Title: Liver proteome of male mice on low-fat or fast food-mimicking diet at 22 °C or 30 °C

Male mice were fed a low-fat control diet or a fast food-mimicking diet rich in fat, sugar and cholesterol for 24 weeks. The diet-fed mice were housed either at standard room temperature (22 °C) or at thermoneutrality (30 °C), where mice need not produce heat to stay warm and are thought to develop metabolic liver disease more like humans. The diet drives steatotic liver disease progressing to steatohepatitis. Whole liver was analysed by label-free data-independent proteomics.

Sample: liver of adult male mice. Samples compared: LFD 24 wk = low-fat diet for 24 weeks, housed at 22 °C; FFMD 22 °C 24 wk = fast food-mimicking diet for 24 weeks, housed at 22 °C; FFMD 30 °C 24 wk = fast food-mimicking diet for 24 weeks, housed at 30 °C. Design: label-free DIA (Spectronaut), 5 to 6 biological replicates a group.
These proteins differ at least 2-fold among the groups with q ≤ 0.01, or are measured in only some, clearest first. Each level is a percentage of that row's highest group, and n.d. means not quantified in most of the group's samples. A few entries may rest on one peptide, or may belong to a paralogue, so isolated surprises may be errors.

  Gpnmb [Q99P91] | LFD 24 wk = 5, FFMD 22 °C 24 wk = 100, FFMD 30 °C 24 wk = 50
  Uap1l1 [Q3TW96] | LFD 24 wk = 14, FFMD 22 °C 24 wk = 57, FFMD 30 °C 24 wk = 100
  Lpcat2 [Q8BYI6] | LFD 24 wk = 14, FFMD 22 °C 24 wk = 73, FFMD 30 °C 24 wk = 100
  Col15a1 [O35206] | LFD 24 wk = 9, FFMD 22 °C 24 wk = 34, FFMD 30 °C 24 wk = 100
  Ifi27l2b [Q8VC49] | LFD 24 wk = 8, FFMD 22 °C 24 wk = 82, FFMD 30 °C 24 wk = 100
  Pltp [P55065] | LFD 24 wk = 23, FFMD 22 °C 24 wk = 77, FFMD 30 °C 24 wk = 100
  Lgals3 [P16110] | LFD 24 wk = 21, FFMD 22 °C 24 wk = 95, FFMD 30 °C 24 wk = 100
  Dock2 [Q8C3J5] | LFD 24 wk = 19, FFMD 22 °C 24 wk = 68, FFMD 30 °C 24 wk = 100
  Basp1 [Q91XV3] | LFD 24 wk = 21, FFMD 22 °C 24 wk = 100, FFMD 30 °C 24 wk = 99
  Rac2 [Q05144] | LFD 24 wk = 24, FFMD 22 °C 24 wk = 66, FFMD 30 °C 24 wk = 100
  Ace [P09470] | LFD 24 wk = 16, FFMD 22 °C 24 wk = 53, FFMD 30 °C 24 wk = 100
  Ptprc [P06800] | LFD 24 wk = 21, FFMD 22 °C 24 wk = 63, FFMD 30 °C 24 wk = 100
  Hspb1 [P14602] | LFD 24 wk = 17, FFMD 22 °C 24 wk = 54, FFMD 30 °C 24 wk = 100
  Iqgap1 [Q9JKF1] | LFD 24 wk = 30, FFMD 22 °C 24 wk = 78, FFMD 30 °C 24 wk = 100
  Myo1f [P70248] | LFD 24 wk = 22, FFMD 22 °C 24 wk = 62, FFMD 30 °C 24 wk = 100
  Kctd12 [Q6WVG3] | LFD 24 wk = 32, FFMD 22 °C 24 wk = 66, FFMD 30 °C 24 wk = 100
  Gpsm3 [Q3U1Z5] | LFD 24 wk = 25, FFMD 22 °C 24 wk = 88, FFMD 30 °C 24 wk = 100
  Anxa2 [P07356] | LFD 24 wk = 25, FFMD 22 °C 24 wk = 63, FFMD 30 °C 24 wk = 100
  Evl [P70429] | LFD 24 wk = 28, FFMD 22 °C 24 wk = 94, FFMD 30 °C 24 wk = 100
  Gstm3 [P19639] | LFD 24 wk = 14, FFMD 22 °C 24 wk = 69, FFMD 30 °C 24 wk = 100
  Col14a1 [Q80X19] | LFD 24 wk = 19, FFMD 22 °C 24 wk = 56, FFMD 30 °C 24 wk = 100
  Cotl1 [Q9CQI6] | LFD 24 wk = 33, FFMD 22 °C 24 wk = 75, FFMD 30 °C 24 wk = 100
  Cyrib [Q921M7] | LFD 24 wk = 33, FFMD 22 °C 24 wk = 72, FFMD 30 °C 24 wk = 100
  Syk [P48025] | LFD 24 wk = 29, FFMD 22 °C 24 wk = 66, FFMD 30 °C 24 wk = 100
  Itgb2 [P11835] | LFD 24 wk = 27, FFMD 22 °C 24 wk = 70, FFMD 30 °C 24 wk = 100
  S100a9 [P31725] | LFD 24 wk = 21, FFMD 22 °C 24 wk = 96, FFMD 30 °C 24 wk = 100
  Hk3 [Q3TRM8] | LFD 24 wk = 31, FFMD 22 °C 24 wk = 100, FFMD 30 °C 24 wk = 94
  C1qb [P14106] | LFD 24 wk = 25, FFMD 22 °C 24 wk = 83, FFMD 30 °C 24 wk = 100
  Cybb [Q61093] | LFD 24 wk = 30, FFMD 22 °C 24 wk = 82, FFMD 30 °C 24 wk = 100
  Capg [P24452] | LFD 24 wk = 31, FFMD 22 °C 24 wk = 86, FFMD 30 °C 24 wk = 100
  Lcp2 [Q60787] | LFD 24 wk = 18, FFMD 22 °C 24 wk = 66, FFMD 30 °C 24 wk = 100
  Cd180 [Q62192] | LFD 24 wk = 24, FFMD 22 °C 24 wk = 77, FFMD 30 °C 24 wk = 100
  Pkm [P52480] | LFD 24 wk = 34, FFMD 22 °C 24 wk = 86, FFMD 30 °C 24 wk = 100
  H1-5 [P43276] | LFD 24 wk = 24, FFMD 22 °C 24 wk = 67, FFMD 30 °C 24 wk = 100
  Hcls1 [P49710] | LFD 24 wk = 30, FFMD 22 °C 24 wk = 78, FFMD 30 °C 24 wk = 100
  Anxa5 [P48036] | LFD 24 wk = 28, FFMD 22 °C 24 wk = 76, FFMD 30 °C 24 wk = 100
  Anxa3 [O35639] | LFD 24 wk = 31, FFMD 22 °C 24 wk = 78, FFMD 30 °C 24 wk = 100
  Serpinh1 [P19324] | LFD 24 wk = 27, FFMD 22 °C 24 wk = 57, FFMD 30 °C 24 wk = 100
  Coro1a [O89053] | LFD 24 wk = 32, FFMD 22 °C 24 wk = 59, FFMD 30 °C 24 wk = 100
  Ptgis [O35074] | LFD 24 wk = 27, FFMD 22 °C 24 wk = 56, FFMD 30 °C 24 wk = 100
  Cd68 [P31996] | LFD 24 wk = 29, FFMD 22 °C 24 wk = 100, FFMD 30 °C 24 wk = 81
  Ncf2 [O70145] | LFD 24 wk = 31, FFMD 22 °C 24 wk = 70, FFMD 30 °C 24 wk = 100
  H2-Aa [P14434] | LFD 24 wk = 20, FFMD 22 °C 24 wk = 71, FFMD 30 °C 24 wk = 100
  Myo1g [Q5SUA5] | LFD 24 wk = 24, FFMD 22 °C 24 wk = 81, FFMD 30 °C 24 wk = 100
  Gbp2 [Q9Z0E6] | LFD 24 wk = 32, FFMD 22 °C 24 wk = 82, FFMD 30 °C 24 wk = 100
  Lpcat1 [Q3TFD2] | LFD 24 wk = 20, FFMD 22 °C 24 wk = 74, FFMD 30 °C 24 wk = 100
  Tmsb10 [Q6ZWY8] | LFD 24 wk = 22, FFMD 22 °C 24 wk = 65, FFMD 30 °C 24 wk = 100
  S100a4 [P07091] | LFD 24 wk = 27, FFMD 22 °C 24 wk = 75, FFMD 30 °C 24 wk = 100
  Ltf [P08071] | LFD 24 wk = 31, FFMD 22 °C 24 wk = 78, FFMD 30 °C 24 wk = 100
  G6pdx [Q00612] | LFD 24 wk = 38, FFMD 22 °C 24 wk = 79, FFMD 30 °C 24 wk = 100
  Gltp [Q9JL62] | LFD 24 wk = 40, FFMD 22 °C 24 wk = 100, FFMD 30 °C 24 wk = 99
  Eln [P54320] | LFD 24 wk = 17, FFMD 22 °C 24 wk = 59, FFMD 30 °C 24 wk = 100
  Pck2 [Q8BH04] | LFD 24 wk = 18, FFMD 22 °C 24 wk = 78, FFMD 30 °C 24 wk = 100
  Vat1 [Q62465] | LFD 24 wk = 36, FFMD 22 °C 24 wk = 100, FFMD 30 °C 24 wk = 90
  Mpeg1 [A1L314] | LFD 24 wk = 36, FFMD 22 °C 24 wk = 86, FFMD 30 °C 24 wk = 100
  H2-Ab1 [P14483] | LFD 24 wk = 24, FFMD 22 °C 24 wk = 57, FFMD 30 °C 24 wk = 100
  Cd5l [Q9QWK4] | LFD 24 wk = 35, FFMD 22 °C 24 wk = 90, FFMD 30 °C 24 wk = 100
  Rcn3 [Q8BH97] | LFD 24 wk = 26, FFMD 22 °C 24 wk = 66, FFMD 30 °C 24 wk = 100
  Gpc6 [Q9R087] | LFD 24 wk = 25, FFMD 22 °C 24 wk = 85, FFMD 30 °C 24 wk = 100
  Niban1 [Q3UW53] | LFD 24 wk = 36, FFMD 22 °C 24 wk = 76, FFMD 30 °C 24 wk = 100
  Col5a1 [O88207] | LFD 24 wk = 24, FFMD 22 °C 24 wk = 54, FFMD 30 °C 24 wk = 100
  Urad [Q283N4] | LFD 24 wk = 100, FFMD 22 °C 24 wk = 48, FFMD 30 °C 24 wk = 30
  Fcer1g [P20491] | LFD 24 wk = 32, FFMD 22 °C 24 wk = 83, FFMD 30 °C 24 wk = 100
  Mlkl [Q9D2Y4] | LFD 24 wk = 42, FFMD 22 °C 24 wk = 80, FFMD 30 °C 24 wk = 100
  Gnmt [Q9QXF8] | LFD 24 wk = 100, FFMD 22 °C 24 wk = 62, FFMD 30 °C 24 wk = 41
  Arhgap25 [Q8BYW1] | LFD 24 wk = 20, FFMD 22 °C 24 wk = 87, FFMD 30 °C 24 wk = 100
  Fgr [P14234] | LFD 24 wk = 22, FFMD 22 °C 24 wk = 58, FFMD 30 °C 24 wk = 100
  Ptgr1 [Q91YR9] | LFD 24 wk = 28, FFMD 22 °C 24 wk = 53, FFMD 30 °C 24 wk = 100
  Icam1 [P13597] | LFD 24 wk = 39, FFMD 22 °C 24 wk = 89, FFMD 30 °C 24 wk = 100
  Tnfaip8l2 [Q9D8Y7] | LFD 24 wk = 33, FFMD 22 °C 24 wk = 89, FFMD 30 °C 24 wk = 100
  Anxa1 [P10107] | LFD 24 wk = 39, FFMD 22 °C 24 wk = 72, FFMD 30 °C 24 wk = 100
  Krt7 [Q9DCV7] | LFD 24 wk = 27, FFMD 22 °C 24 wk = 67, FFMD 30 °C 24 wk = 100
  Myof [Q69ZN7] | LFD 24 wk = 27, FFMD 22 °C 24 wk = 54, FFMD 30 °C 24 wk = 100
  Vcam1 [P29533] | LFD 24 wk = 31, FFMD 22 °C 24 wk = 88, FFMD 30 °C 24 wk = 100
  Atad5 [Q4QY64] | LFD 24 wk = 32, FFMD 22 °C 24 wk = 55, FFMD 30 °C 24 wk = 100
  Casp1 [P29452] | LFD 24 wk = 38, FFMD 22 °C 24 wk = 74, FFMD 30 °C 24 wk = 100
  Bgn [P28653] | LFD 24 wk = 26, FFMD 22 °C 24 wk = 54, FFMD 30 °C 24 wk = 100
  Prkch [P23298] | LFD 24 wk = 40, FFMD 22 °C 24 wk = 81, FFMD 30 °C 24 wk = 100
  Fbln5 [Q9WVH9] | LFD 24 wk = 27, FFMD 22 °C 24 wk = 45, FFMD 30 °C 24 wk = 100
  Ckb [Q04447] | LFD 24 wk = 38, FFMD 22 °C 24 wk = 75, FFMD 30 °C 24 wk = 100
  Epx [P49290] | LFD 24 wk = 34, FFMD 22 °C 24 wk = 58, FFMD 30 °C 24 wk = 100
  Rab8b [P61028] | LFD 24 wk = 37, FFMD 22 °C 24 wk = 72, FFMD 30 °C 24 wk = 100
  Etfbkmt [Q80ZM3] | LFD 24 wk = 100, FFMD 22 °C 24 wk = 53, FFMD 30 °C 24 wk = 34
  Arhgdib [Q61599] | LFD 24 wk = 40, FFMD 22 °C 24 wk = 83, FFMD 30 °C 24 wk = 100
  Rbp1 [Q00915] | LFD 24 wk = 29, FFMD 22 °C 24 wk = 60, FFMD 30 °C 24 wk = 100
  Got1 [P05201] | LFD 24 wk = 100, FFMD 22 °C 24 wk = 55, FFMD 30 °C 24 wk = 40
  Crip1 [P63254] | LFD 24 wk = 31, FFMD 22 °C 24 wk = 100, FFMD 30 °C 24 wk = 87
  Tagln2 [Q9WVA4] | LFD 24 wk = 34, FFMD 22 °C 24 wk = 80, FFMD 30 °C 24 wk = 100
  Tgfbi [P82198] | LFD 24 wk = 27, FFMD 22 °C 24 wk = 51, FFMD 30 °C 24 wk = 100
  Plin4 [O88492] | LFD 24 wk = 26, FFMD 22 °C 24 wk = 79, FFMD 30 °C 24 wk = 100
  Rtn4 [Q99P72] | LFD 24 wk = 35, FFMD 22 °C 24 wk = 75, FFMD 30 °C 24 wk = 100
  Oas1a [P11928] | LFD 24 wk = 34, FFMD 22 °C 24 wk = 66, FFMD 30 °C 24 wk = 100
  Vim [P20152] | LFD 24 wk = 41, FFMD 22 °C 24 wk = 79, FFMD 30 °C 24 wk = 100
  Renbp [P82343] | LFD 24 wk = 37, FFMD 22 °C 24 wk = 72, FFMD 30 °C 24 wk = 100
  Acot9 [Q9R0X4] | LFD 24 wk = 40, FFMD 22 °C 24 wk = 81, FFMD 30 °C 24 wk = 100
  Slc10a1 [O08705] | LFD 24 wk = 100, FFMD 22 °C 24 wk = 44, FFMD 30 °C 24 wk = 27
  Abhd12 [Q99LR1] | LFD 24 wk = 44, FFMD 22 °C 24 wk = 85, FFMD 30 °C 24 wk = 100
  Soat1 [Q61263] | LFD 24 wk = 31, FFMD 22 °C 24 wk = 85, FFMD 30 °C 24 wk = 100
  Serpinb6 [Q60854] | LFD 24 wk = 47, FFMD 22 °C 24 wk = 85, FFMD 30 °C 24 wk = 100
  Apob [E9Q414] | LFD 24 wk = 40, FFMD 22 °C 24 wk = 89, FFMD 30 °C 24 wk = 100
  Cygb [Q9CX80] | LFD 24 wk = 34, FFMD 22 °C 24 wk = 67, FFMD 30 °C 24 wk = 100
  Vav1 [P27870] | LFD 24 wk = 38, FFMD 22 °C 24 wk = 61, FFMD 30 °C 24 wk = 100
  Slc7a2 [P18581] | LFD 24 wk = 100, FFMD 22 °C 24 wk = 84, FFMD 30 °C 24 wk = 32
  Elmo1 [Q8BPU7] | LFD 24 wk = 36, FFMD 22 °C 24 wk = 74, FFMD 30 °C 24 wk = 100
  Fermt3 [Q8K1B8] | LFD 24 wk = 40, FFMD 22 °C 24 wk = 79, FFMD 30 °C 24 wk = 100
  Gsn [P13020] | LFD 24 wk = 46, FFMD 22 °C 24 wk = 71, FFMD 30 °C 24 wk = 100
  C1qa [P98086] | LFD 24 wk = 33, FFMD 22 °C 24 wk = 86, FFMD 30 °C 24 wk = 100
  Gucy1a1 [Q9ERL9] | LFD 24 wk = 40, FFMD 22 °C 24 wk = 59, FFMD 30 °C 24 wk = 100
  Pck1 [Q9Z2V4] | LFD 24 wk = 100, FFMD 22 °C 24 wk = 70, FFMD 30 °C 24 wk = 36
  Pdlim2 [Q8R1G6] | LFD 24 wk = 32, FFMD 22 °C 24 wk = 100, FFMD 30 °C 24 wk = 81
  S100a8 [P27005] | LFD 24 wk = 28, FFMD 22 °C 24 wk = 70, FFMD 30 °C 24 wk = 100
  Ehd4 [Q9EQP2] | LFD 24 wk = 48, FFMD 22 °C 24 wk = 78, FFMD 30 °C 24 wk = 100
  Etnppl [Q8BWU8] | LFD 24 wk = 100, FFMD 22 °C 24 wk = 51, FFMD 30 °C 24 wk = 31
  Uncharacterized protein C19orf47 homolog (Q8R3Y5) | LFD 24 wk = 33, FFMD 22 °C 24 wk = 88, FFMD 30 °C 24 wk = 100
  Nr3c2 [Q8VII8] | LFD 24 wk = 100, FFMD 22 °C 24 wk = 50, FFMD 30 °C 24 wk = 30
  Ceacam2 [Q925P2] | LFD 24 wk = 100, FFMD 22 °C 24 wk = 64, FFMD 30 °C 24 wk = 38
  Gls2 [Q571F8] | LFD 24 wk = 100, FFMD 22 °C 24 wk = 60, FFMD 30 °C 24 wk = 36
  Flnc [Q8VHX6] | LFD 24 wk = 41, FFMD 22 °C 24 wk = 87, FFMD 30 °C 24 wk = 100
  Slc38a3 [Q9DCP2] | LFD 24 wk = 100, FFMD 22 °C 24 wk = 71, FFMD 30 °C 24 wk = 38
  S100a11 [P50543] | LFD 24 wk = 31, FFMD 22 °C 24 wk = 66, FFMD 30 °C 24 wk = 100
  Cth [Q8VCN5] | LFD 24 wk = 100, FFMD 22 °C 24 wk = 58, FFMD 30 °C 24 wk = 44
  Jchain [P01592] | LFD 24 wk = 37, FFMD 22 °C 24 wk = 89, FFMD 30 °C 24 wk = 100
  Fscn1 [Q61553] | LFD 24 wk = 41, FFMD 22 °C 24 wk = 77, FFMD 30 °C 24 wk = 100
  Gpcpd1 [Q8C0L9] | LFD 24 wk = 100, FFMD 22 °C 24 wk = 70, FFMD 30 °C 24 wk = 30
  Efemp1 [Q8BPB5] | LFD 24 wk = 37, FFMD 22 °C 24 wk = 64, FFMD 30 °C 24 wk = 100
  Dnah3 [Q8BW94] | LFD 24 wk = 100, FFMD 22 °C 24 wk = 85, FFMD 30 °C 24 wk = 33
  Cd9 [P40240] | LFD 24 wk = 35, FFMD 22 °C 24 wk = 72, FFMD 30 °C 24 wk = 100
  Efemp2 [Q9WVJ9] | LFD 24 wk = 34, FFMD 22 °C 24 wk = 51, FFMD 30 °C 24 wk = 100
  Ppp1r9b [Q6R891] | LFD 24 wk = 40, FFMD 22 °C 24 wk = 69, FFMD 30 °C 24 wk = 100
  Krt19 [P19001] | LFD 24 wk = 29, FFMD 22 °C 24 wk = 54, FFMD 30 °C 24 wk = 100
  Lcp1 [Q61233] | LFD 24 wk = 46, FFMD 22 °C 24 wk = 77, FFMD 30 °C 24 wk = 100
  Apoe [P08226] | LFD 24 wk = 41, FFMD 22 °C 24 wk = 100, FFMD 30 °C 24 wk = 93
  Ankrd13a [Q80UP5] | LFD 24 wk = 37, FFMD 22 °C 24 wk = 76, FFMD 30 °C 24 wk = 100
  Mpo [P11247] | LFD 24 wk = 37, FFMD 22 °C 24 wk = 90, FFMD 30 °C 24 wk = 100
  C1qc [Q02105] | LFD 24 wk = 41, FFMD 22 °C 24 wk = 93, FFMD 30 °C 24 wk = 100
  Csf1r [P09581] | LFD 24 wk = 35, FFMD 22 °C 24 wk = 65, FFMD 30 °C 24 wk = 100
  Nnmt [O55239] | LFD 24 wk = 100, FFMD 22 °C 24 wk = 66, FFMD 30 °C 24 wk = 34
  Folr2 [Q05685] | LFD 24 wk = 42, FFMD 22 °C 24 wk = 56, FFMD 30 °C 24 wk = 100
  Vasp [P70460] | LFD 24 wk = 45, FFMD 22 °C 24 wk = 79, FFMD 30 °C 24 wk = 100
  Ifi211 [P0DOV1] | LFD 24 wk = 40, FFMD 22 °C 24 wk = 69, FFMD 30 °C 24 wk = 100
  Tbxas1 [P36423] | LFD 24 wk = 34, FFMD 22 °C 24 wk = 77, FFMD 30 °C 24 wk = 100
  Pycard [Q9EPB4] | LFD 24 wk = 45, FFMD 22 °C 24 wk = 100, FFMD 30 °C 24 wk = 99
  Twf2 [Q9Z0P5] | LFD 24 wk = 47, FFMD 22 °C 24 wk = 68, FFMD 30 °C 24 wk = 100
  Kifap3 [P70188] | LFD 24 wk = 100, FFMD 22 °C 24 wk = 57, FFMD 30 °C 24 wk = 33
  S100a10 [P08207] | LFD 24 wk = 34, FFMD 22 °C 24 wk = 63, FFMD 30 °C 24 wk = 100
  Cd44 [P15379] | LFD 24 wk = 36, FFMD 22 °C 24 wk = 61, FFMD 30 °C 24 wk = 100
  Apoa4 [P06728] | LFD 24 wk = 33, FFMD 22 °C 24 wk = 100, FFMD 30 °C 24 wk = 81
  Cd48 [P18181] | LFD 24 wk = 39, FFMD 22 °C 24 wk = 89, FFMD 30 °C 24 wk = 100
  Prkcd [P28867] | LFD 24 wk = 36, FFMD 22 °C 24 wk = 66, FFMD 30 °C 24 wk = 100
  Septin4 [P28661] | LFD 24 wk = 47, FFMD 22 °C 24 wk = 74, FFMD 30 °C 24 wk = 100
  Nid1 [P10493] | LFD 24 wk = 42, FFMD 22 °C 24 wk = 69, FFMD 30 °C 24 wk = 100
  Ogn [Q62000] | LFD 24 wk = 33, FFMD 22 °C 24 wk = 48, FFMD 30 °C 24 wk = 100
  Oxct1 [Q9D0K2] | LFD 24 wk = 39, FFMD 22 °C 24 wk = 79, FFMD 30 °C 24 wk = 100
  Map1b [P14873] | LFD 24 wk = 100, FFMD 22 °C 24 wk = 43, FFMD 30 °C 24 wk = 45
  Csrp1 [P97315] | LFD 24 wk = 46, FFMD 22 °C 24 wk = 99, FFMD 30 °C 24 wk = 100
  Aass [Q99K67] | LFD 24 wk = 100, FFMD 22 °C 24 wk = 67, FFMD 30 °C 24 wk = 45
  Cps1 [Q8C196] | LFD 24 wk = 100, FFMD 22 °C 24 wk = 60, FFMD 30 °C 24 wk = 46
  Tagln3 [Q9R1Q8] | LFD 24 wk = 40, FFMD 22 °C 24 wk = 86, FFMD 30 °C 24 wk = 100
  Tgm2 [P21981] | LFD 24 wk = 40, FFMD 22 °C 24 wk = 76, FFMD 30 °C 24 wk = 100
  Aadat [Q9WVM8] | LFD 24 wk = 100, FFMD 22 °C 24 wk = 60, FFMD 30 °C 24 wk = 42
  Marcks [P26645] | LFD 24 wk = 44, FFMD 22 °C 24 wk = 100, FFMD 30 °C 24 wk = 100
  Prelp [Q9JK53] | LFD 24 wk = 37, FFMD 22 °C 24 wk = 78, FFMD 30 °C 24 wk = 100
  Themis2 [Q91YX0] | LFD 24 wk = 37, FFMD 22 °C 24 wk = 79, FFMD 30 °C 24 wk = 100
  Siglec1 [Q62230] | LFD 24 wk = 35, FFMD 22 °C 24 wk = 69, FFMD 30 °C 24 wk = 100
  Rhog [P84096] | LFD 24 wk = 48, FFMD 22 °C 24 wk = 79, FFMD 30 °C 24 wk = 100
  Kyat1 [Q8BTY1] | LFD 24 wk = 100, FFMD 22 °C 24 wk = 42, FFMD 30 °C 24 wk = 38
  Tnfaip8 [Q921Z5] | LFD 24 wk = 38, FFMD 22 °C 24 wk = 64, FFMD 30 °C 24 wk = 100
  Ddt [O35215] | LFD 24 wk = 100, FFMD 22 °C 24 wk = 57, FFMD 30 °C 24 wk = 46
  Paox [Q8C0L6] | LFD 24 wk = 46, FFMD 22 °C 24 wk = 85, FFMD 30 °C 24 wk = 100
  Gcsh [Q91WK5] | LFD 24 wk = 100, FFMD 22 °C 24 wk = 61, FFMD 30 °C 24 wk = 47
  Slc25a45 [Q8CFJ7] | LFD 24 wk = 100, FFMD 22 °C 24 wk = 77, FFMD 30 °C 24 wk = 40
  Emilin1 [Q99K41] | LFD 24 wk = 47, FFMD 22 °C 24 wk = 73, FFMD 30 °C 24 wk = 100
  Cyth4 [Q80YW0] | LFD 24 wk = 38, FFMD 22 °C 24 wk = 72, FFMD 30 °C 24 wk = 100
  Plekho2 [Q8K124] | LFD 24 wk = 44, FFMD 22 °C 24 wk = 91, FFMD 30 °C 24 wk = 100
  Ngp [O08692] | LFD 24 wk = 39, FFMD 22 °C 24 wk = 72, FFMD 30 °C 24 wk = 100
  Pip4k2a [O70172] | LFD 24 wk = 46, FFMD 22 °C 24 wk = 69, FFMD 30 °C 24 wk = 100
  Rps6ka3 [P18654] | LFD 24 wk = 47, FFMD 22 °C 24 wk = 69, FFMD 30 °C 24 wk = 100
  Pygb [Q8CI94] | LFD 24 wk = 41, FFMD 22 °C 24 wk = 51, FFMD 30 °C 24 wk = 100
  Atp9b [P98195] | LFD 24 wk = 86, FFMD 22 °C 24 wk = 100, FFMD 30 °C 24 wk = 41
  Slc38a4 [Q8R1S9] | LFD 24 wk = 100, FFMD 22 °C 24 wk = 77, FFMD 30 °C 24 wk = 42
  Upb1 [Q8VC97] | LFD 24 wk = 100, FFMD 22 °C 24 wk = 57, FFMD 30 °C 24 wk = 45
  Flna [Q8BTM8] | LFD 24 wk = 48, FFMD 22 °C 24 wk = 81, FFMD 30 °C 24 wk = 100
  Ermp1 [Q3UVK0] | LFD 24 wk = 48, FFMD 22 °C 24 wk = 89, FFMD 30 °C 24 wk = 100
  Reep5 [Q60870] | LFD 24 wk = 40, FFMD 22 °C 24 wk = 83, FFMD 30 °C 24 wk = 100
  Slc22a27 [Q76M72] | LFD 24 wk = 100, FFMD 22 °C 24 wk = 60, FFMD 30 °C 24 wk = 50
  Ceacam1 [P31809] | LFD 24 wk = 100, FFMD 22 °C 24 wk = 72, FFMD 30 °C 24 wk = 43
  Me2 [Q99KE1] | LFD 24 wk = 47, FFMD 22 °C 24 wk = 87, FFMD 30 °C 24 wk = 100
  Lum [P51885] | LFD 24 wk = 38, FFMD 22 °C 24 wk = 77, FFMD 30 °C 24 wk = 100
  Col6a2 [Q02788] | LFD 24 wk = 43, FFMD 22 °C 24 wk = 69, FFMD 30 °C 24 wk = 100
  Aif1 [O70200] | LFD 24 wk = 44, FFMD 22 °C 24 wk = 70, FFMD 30 °C 24 wk = 100
  Col6a1 [Q04857] | LFD 24 wk = 44, FFMD 22 °C 24 wk = 68, FFMD 30 °C 24 wk = 100
  Cyp8b1 [O88962] | LFD 24 wk = 100, FFMD 22 °C 24 wk = 88, FFMD 30 °C 24 wk = 47
  Rps29 [P62274] | LFD 24 wk = 100, FFMD 22 °C 24 wk = 79, FFMD 30 °C 24 wk = 42
  Tpm4 [Q6IRU2] | LFD 24 wk = 44, FFMD 22 °C 24 wk = 94, FFMD 30 °C 24 wk = 100
  Arpc1a [Q9R0Q6] | LFD 24 wk = 100, FFMD 22 °C 24 wk = 62, FFMD 30 °C 24 wk = 46
  Kctd8 [Q50H33] | LFD 24 wk = 41, FFMD 22 °C 24 wk = 85, FFMD 30 °C 24 wk = 100
  Adgre1 [Q61549] | LFD 24 wk = n.d., FFMD 22 °C 24 wk = 48, FFMD 30 °C 24 wk = 100
  TCAIM [Q66JZ4] | LFD 24 wk = 100, FFMD 22 °C 24 wk = 60, FFMD 30 °C 24 wk = 42
  Ighm [P01872] | LFD 24 wk = 43, FFMD 22 °C 24 wk = 76, FFMD 30 °C 24 wk = 100
  Endod1 [Q8C522] | LFD 24 wk = 45, FFMD 22 °C 24 wk = 83, FFMD 30 °C 24 wk = 100
  Prune1 [Q8BIW1] | LFD 24 wk = 44, FFMD 22 °C 24 wk = 69, FFMD 30 °C 24 wk = 100
  Pxdn [Q3UQ28] | LFD 24 wk = 47, FFMD 22 °C 24 wk = 82, FFMD 30 °C 24 wk = 100
  Stk39 [Q9Z1W9] | LFD 24 wk = 42, FFMD 22 °C 24 wk = 97, FFMD 30 °C 24 wk = 100
  P4ha1 [Q60715] | LFD 24 wk = 50, FFMD 22 °C 24 wk = 75, FFMD 30 °C 24 wk = 100
  Slc25a24 [Q8BMD8] | LFD 24 wk = 46, FFMD 22 °C 24 wk = 82, FFMD 30 °C 24 wk = 100
  Cyp4f14 [Q9EP75] | LFD 24 wk = 100, FFMD 22 °C 24 wk = 64, FFMD 30 °C 24 wk = 44
  Slc25a23 [Q6GQS1] | LFD 24 wk = 100, FFMD 22 °C 24 wk = 67, FFMD 30 °C 24 wk = 46
  Lyz2 [P08905] | LFD 24 wk = 47, FFMD 22 °C 24 wk = 67, FFMD 30 °C 24 wk = 100
  Map1s [Q8C052] | LFD 24 wk = 47, FFMD 22 °C 24 wk = 80, FFMD 30 °C 24 wk = 100
  Tpd52 [Q62393] | LFD 24 wk = 48, FFMD 22 °C 24 wk = 100, FFMD 30 °C 24 wk = 87
  Sh3kbp1 [Q8R550] | LFD 24 wk = 48, FFMD 22 °C 24 wk = 83, FFMD 30 °C 24 wk = 100
  Acyp2 [P56375] | LFD 24 wk = 48, FFMD 22 °C 24 wk = 100, FFMD 30 °C 24 wk = 82
  Cd36 [Q08857] | LFD 24 wk = 48, FFMD 22 °C 24 wk = 89, FFMD 30 °C 24 wk = 100
  Cyp2c38 [P56655] | LFD 24 wk = 100, FFMD 22 °C 24 wk = 71, FFMD 30 °C 24 wk = 49
  Cdk6 [Q64261] | LFD 24 wk = 50, FFMD 22 °C 24 wk = 79, FFMD 30 °C 24 wk = 100

Many of the most variable proteins are leukocyte and macrophage markers (CD45/Ptprc, integrin beta-2, NADPH oxidase 2, SYK, galectin-3, C1q), which are low on the low-fat diet and mostly highest in diet-fed mice housed at 30 °C, pointing to stronger inflammatory cell infiltration. GPNMB, a marker of lipid-associated macrophages, rises sharply with the diet, and collagens XIV and XV are highest at thermoneutrality, in line with matrix remodelling. Because immune cells infiltrate the diseased liver, much of this signal reflects a change in cell composition and not only in hepatocyte protein levels.